Human blood monocyte-derived macrophages under M1 or M2a polarization in 2D versus 3D type I collagen culture

Macrophages derived from human blood were polarized either towards the classical M1 state, using interferon gamma with a low dose of bacterial lipopolysaccharide, or towards the alternative M2a state, which is usually induced by interleukin-4. Each polarization was carried out on a flat type I collagen coating (2D) or inside a type I collagen gel (3D). The design asks how a three-dimensional matrix changes the protein signatures that are normally used to define these polarization states, and the study concluded that some traditionally used markers should be reassessed.

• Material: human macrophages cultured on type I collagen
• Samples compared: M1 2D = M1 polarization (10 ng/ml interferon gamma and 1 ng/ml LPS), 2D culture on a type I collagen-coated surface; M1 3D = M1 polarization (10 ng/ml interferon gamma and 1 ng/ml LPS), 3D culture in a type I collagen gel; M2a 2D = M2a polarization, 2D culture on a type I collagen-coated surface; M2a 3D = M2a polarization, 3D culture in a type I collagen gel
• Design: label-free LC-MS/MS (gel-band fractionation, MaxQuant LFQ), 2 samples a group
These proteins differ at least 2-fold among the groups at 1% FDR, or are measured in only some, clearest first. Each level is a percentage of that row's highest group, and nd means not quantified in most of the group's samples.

| gene name | M1 2D | M1 3D | M2a 2D | M2a 3D |
| --- | --- | --- | --- | --- |
| GBP5 | 100 | 75 | <1 | <1 |
| IDO1 | 100 | 50 | <1 | <1 |
| MX1 | 84 | 100 | 1 | <1 |
| FN1 | <1 | 8 | 44 | 100 |
| LRRK2 | 100 | 21 | 1 | 2 |
| Q5D1D5 | 100 | 86 | 1 | <1 |
| ACE | <1 | <1 | 100 | 65 |
| CD209 | 3 | 2 | 100 | 52 |
| MMP9 | 46 | 100 | 4 | 1 |
| CD38 | 100 | 28 | 3 | 4 |
| B2R6V9 | 9 | 3 | 100 | 62 |
| Q0PNF2 | 55 | 4 | 100 | 27 |
| TLR2 | 32 | 100 | 3 | 3 |
| MAOA | 5 | 4 | 100 | 67 |
| PSTPIP2 | 64 | 100 | 8 | 6 |
| OAS2 | 100 | 80 | 14 | 6 |
| ACP5 | 9 | 7 | 92 | 100 |
| CD14 | 100 | 63 | 32 | 8 |
| FABP3 | 8 | 4 | 100 | 50 |
| CMPK2 | 91 | 100 | 6 | 12 |
| STAT1 | 100 | 93 | 13 | 10 |
| CD274 | 100 | 90 | 16 | 7 |
| TAPBP | 100 | 73 | 25 | 10 |
| GIMAP5 | 100 | 48 | 14 | 8 |
| RIGI | 86 | 100 | 8 | 5 |
| PLAUR | 54 | 100 | 13 | 8 |
| NR3C1 | 22 | 100 | 7 | 10 |
| CD48 | 67 | 100 | 13 | 10 |
| EPB41L2 | 23 | 7 | 100 | 50 |
| OAS3 | 100 | 99 | 14 | 8 |
| PML | 100 | 85 | 14 | 11 |
| CD276 | 11 | 19 | 100 | 52 |
| SIGLEC1 | 100 | 39 | 49 | 6 |
| SERPINB2 | 47 | 100 | 29 | 10 |
| NFKB2 | 90 | 100 | 16 | 13 |
| NMES1 | 30 | 100 | 11 | 17 |
| VSIG4 | 100 | 60 | 10 | 10 |
| EVL | 26 | 13 | 81 | 100 |
| GBP2 | 100 | 78 | 8 | 5 |
| ITGAL | 73 | 100 | 12 | 17 |
| TAP1 | 100 | 68 | 18 | 7 |
| TGM2 | 14 | 19 | 48 | 100 |
| TAP2 | 100 | 83 | 16 | 11 |
| F12 | 13 | 100 | 11 | 86 |
| HK2 | 40 | 100 | 11 | 18 |
| SAMD9L | 100 | 92 | 15 | 8 |
| APOL2 | 100 | 91 | 15 | 10 |
| GK/GK3 | 62 | 100 | 16 | 29 |
| FABP4 | 35 | 13 | 100 | 87 |
| NCF1/NCF1C/NCF1B | 68 | 100 | 17 | 21 |
| WARS1 | 100 | 93 | 19 | 16 |
| TGFBI | 9 | 81 | 22 | 100 |
| PLSCR1 | 84 | 100 | 21 | 10 |
| ICAM1 | 75 | 100 | 39 | 17 |
| CD36 | 34 | 17 | 100 | 64 |
| NDRG1 | 45 | 100 | 17 | 26 |
| DPYD | 40 | 100 | 22 | 17 |
| SIGLEC10 | 55 | 100 | 10 | 10 |
| GIMAP1 | 100 | 67 | 33 | 18 |
| IFI35 | 52 | 100 | 21 | 19 |
| DENND4C | 16 | 23 | 65 | 100 |
| STOM | 100 | 56 | 18 | 19 |
| TFRC | 20 | 25 | 100 | 67 |
| GIMAP8 | 100 | 63 | 18 | 11 |
| HMOX1 | 43 | 17 | 98 | 100 |
| NAMPT | 76 | 100 | 26 | 27 |
| AKR1B1 | 36 | 100 | 23 | 34 |
| DOCK4 | 66 | 100 | 27 | 21 |
| CD180 | 48 | 20 | 100 | 37 |
| LIPA | 27 | 17 | 100 | 82 |
| GNG2 | 50 | 22 | 100 | 15 |
| ACOT1/ACOT2 | 52 | 23 | 99 | 100 |
| RFTN1 | 100 | 66 | 33 | 22 |
| TNFAIP2 | 86 | 100 | 25 | 22 |
| HSPH1 | 27 | 43 | 100 | 95 |
| CFB | 24 | 100 | 18 | 71 |
| LAP3 | 100 | 84 | 37 | 22 |
| PPA1 | 100 | 69 | 28 | 24 |
| FUCA1 | 51 | 19 | 100 | 31 |
| CPVL | 68 | 22 | 100 | 60 |
| LILRB4 | 98 | 100 | 21 | 23 |
| TNS3 | 37 | 100 | 18 | 28 |
| GUSB | 38 | 22 | 100 | 68 |
| ACOT7 | 34 | 26 | 100 | 94 |
| PTGS1 | 33 | 20 | 100 | 66 |
| CD300LF | 37 | 100 | 32 | 25 |
| ACSL1 | 100 | 89 | 33 | 26 |
| TMT1A | 51 | 18 | 100 | 73 |
| NIBAN1 | 100 | 91 | 36 | 26 |
| APCS | 20 | 100 | 19 | 100 |
| PLA2G15 | 41 | 25 | 100 | 73 |
| A0A087X2C0 | 49 | 100 | 20 | 68 |
| RAB13 | 60 | 100 | 20 | 32 |
| FCGRT | 29 | 28 | 100 | 79 |
| IL4I1 | 100 | 93 | 36 | 28 |
| CARD9 | 24 | 34 | 83 | 100 |
| MYO1G | 54 | 100 | 28 | 51 |
| PLOD1 | 44 | 26 | 100 | 63 |
| TNFAIP8 | 78 | 100 | 35 | 20 |
| SERPINB9 | 100 | 100 | 39 | 33 |
| FSCN1 | 100 | 51 | 45 | 28 |
| CAMK1D | 59 | 28 | 96 | 100 |
| HLA-B | 85 | 100 | 29 | 23 |
| SLIRP | 21 | 29 | 100 | 60 |
| HS2ST1 | 26 | 26 | 100 | 64 |
| CYRIA | 100 | 87 | 36 | 27 |
| NUB1 | 100 | 76 | 26 | 29 |
| PILRA | 96 | 100 | 34 | 24 |
| LYN | 79 | 100 | 47 | 31 |
| AK4 | 44 | 100 | 27 | 35 |
| PIK3AP1 | 51 | 100 | 27 | 39 |
| COX6C | 25 | 100 | 44 | 36 |
| SUMF1 | 53 | 24 | 100 | 92 |
| SRC | 76 | 100 | 36 | 33 |
| HLA-A | 100 | 85 | 38 | 33 |
| AP2A2 | 47 | 33 | 100 | 89 |
| TMX2 | 30 | 35 | 100 | 66 |
| MAN2B1 | 33 | 63 | 100 | 96 |
| ACP2 | 100 | 67 | 55 | 31 |
| PRAM1 | 28 | 47 | 45 | 100 |
| SCCPDH | 61 | 28 | 100 | 90 |
| DTX3L | 100 | 47 | 28 | 26 |
| LRPPRC | 52 | 34 | 100 | 83 |
| HACD3 | 66 | 29 | 100 | 58 |
| IRF2BP2 | 61 | 100 | 27 | 85 |
| HCK | 40 | 100 | 29 | 33 |
| TRIM21 | 100 | 80 | 39 | 32 |
| TYMP | 100 | 73 | 44 | 37 |
| NADK | 98 | 100 | 33 | 34 |
| CASP1 | 85 | 100 | 32 | 33 |
| EPHX1 | 72 | 33 | 100 | 72 |
| PTPN1 | 100 | 87 | 32 | 41 |
| GLRX | 38 | 100 | 30 | 46 |
| TECR | 99 | 30 | 100 | 82 |
| AMPD3 | 85 | 100 | 41 | 33 |
| HLA-C | 100 | 76 | 43 | 33 |
| CASP4 | 73 | 100 | 32 | 42 |
| AIFM1 | 50 | 36 | 100 | 66 |
| CA2 | 35 | 30 | 100 | 78 |
| AHCY | 49 | 38 | 100 | 83 |
| LTA4H | 44 | 94 | 40 | 100 |
| NCF2 | 43 | 100 | 40 | 60 |
| PSME2 | 100 | 95 | 37 | 32 |
| STAT2 | 69 | 100 | 35 | 41 |
| GPRIN3 | 34 | 89 | 43 | 100 |
| ACADS | 66 | 32 | 100 | 55 |
| SGPL1 | 79 | 43 | 100 | 39 |
| HEXB | 44 | 40 | 83 | 100 |
| SPPL2A | 97 | 100 | 83 | 34 |
| ITSN1 | 100 | 32 | 71 | 50 |
| SLC30A1 | 100 | 93 | 38 | 35 |
| HADHA | 71 | 37 | 93 | 100 |
| LILRB1 | 100 | 69 | 50 | 37 |
| DOCK8 | 87 | 100 | 38 | 43 |
| B7Z5V6 | 69 | 37 | 100 | 62 |
| SQSTM1 | 37 | 100 | 34 | 43 |
| ALDH3A2 | 81 | 35 | 100 | 69 |
| CTNND1 | 44 | 100 | 36 | 65 |
| PITRM1 | 44 | 35 | 100 | 76 |
| PPP1R18 | 62 | 100 | 34 | 40 |
| SRXN1 | 35 | 100 | 44 | 37 |
| PPT1 | 35 | 44 | 100 | 89 |
| GTPBP1 | 100 | 82 | 37 | 65 |
| RPL38 | 37 | 100 | 56 | 92 |
| FYB1 | 100 | 60 | 36 | 35 |
| NPL | 100 | 53 | 82 | 36 |
| TRAP1 | 55 | 34 | 99 | 100 |
| ACSS1 | 70 | 38 | 100 | 86 |
| HADHB | 55 | 38 | 100 | 95 |
| SHMT2 | 54 | 36 | 100 | 66 |
| PLOD3 | 54 | 41 | 100 | 75 |
| MORC3 | 65 | 100 | 38 | 44 |
| ACADM | 67 | 36 | 100 | 81 |
| AMDHD2 | 54 | 37 | 100 | 81 |
| RAB27A | 64 | 100 | 38 | 53 |
| ASPH | 55 | 41 | 100 | 64 |
| ASAP1 | 100 | 89 | 44 | 37 |
| ACAT1 | 57 | 38 | 100 | 72 |
| P2RX4 | 96 | 100 | 40 | 44 |
| PRKCD | 98 | 100 | 39 | 58 |
| ARL8A | 88 | 100 | 52 | 39 |
| FGR | 39 | 92 | 100 | 100 |
| EHD1 | 99 | 100 | 47 | 45 |
| LONP1 | 42 | 53 | 100 | 76 |
| CAT | 60 | 47 | 91 | 100 |
| SNX5 | 62 | 42 | 99 | 100 |
| SEPTIN11 | 80 | 44 | 100 | 87 |
| TXNDC5 | 73 | 43 | 100 | 76 |
| HSD17B12 | 78 | 42 | 100 | 75 |
| ANXA11 | 52 | 46 | 100 | 92 |
| ABCC1 | 90 | 100 | 67 | 42 |
| PTPN12 | 48 | 100 | 42 | 61 |
| ATP5F1B | 73 | 43 | 100 | 61 |
| ERP29 | 78 | 44 | 100 | 91 |
| RAB32 | 100 | 43 | 80 | 48 |
| CD44 | 98 | 100 | 42 | 51 |
| STT3A | 62 | 44 | 100 | 78 |
| ECI1 | 74 | 42 | 100 | 78 |
| ZFYVE16 | 44 | 100 | 62 | 68 |
| FBP1 | 45 | 77 | 93 | 100 |
| TPP1 | 84 | 45 | 100 | 64 |
| VAT1 | 65 | 45 | 87 | 100 |
| STAT3 | 100 | 94 | 51 | 48 |
| APBB1IP | 44 | 46 | 78 | 100 |
| DOK2 | 91 | 45 | 100 | 87 |
| ATP5F1A | 75 | 50 | 100 | 61 |
| CAMK1 | 59 | 48 | 96 | 100 |
| ACO1 | 61 | 100 | 50 | 48 |
| ATIC | 49 | 71 | 87 | 100 |
| RNH1 | 54 | 48 | 85 | 100 |
| SLC25A20 | 98 | 50 | 100 | 72 |
| IARS2 | 59 | 49 | 100 | 74 |
| ST13/ST13P5 | 53 | 50 | 100 | 82 |

Interferon-response proteins such as GBP5, GBP1, MX1, STAT1, OAS2, OAS3 and PD-L1 (CD274) are highest in the two M1 groups, while typical alternative-activation proteins such as CD209, coagulation factor XIII A, MAOA and ACE are highest in M2a cells. The 3D gel shifts several of these markers: IDO1, LRRK2 and CD38 are lower in 3D M1 cells, whereas MMP9, TLR2 and the urokinase receptor are higher, and CD209 and ACE are lower in 3D M2a cells than in 2D. Cells came from only two blood donors, so donor-to-donor variation is not well captured.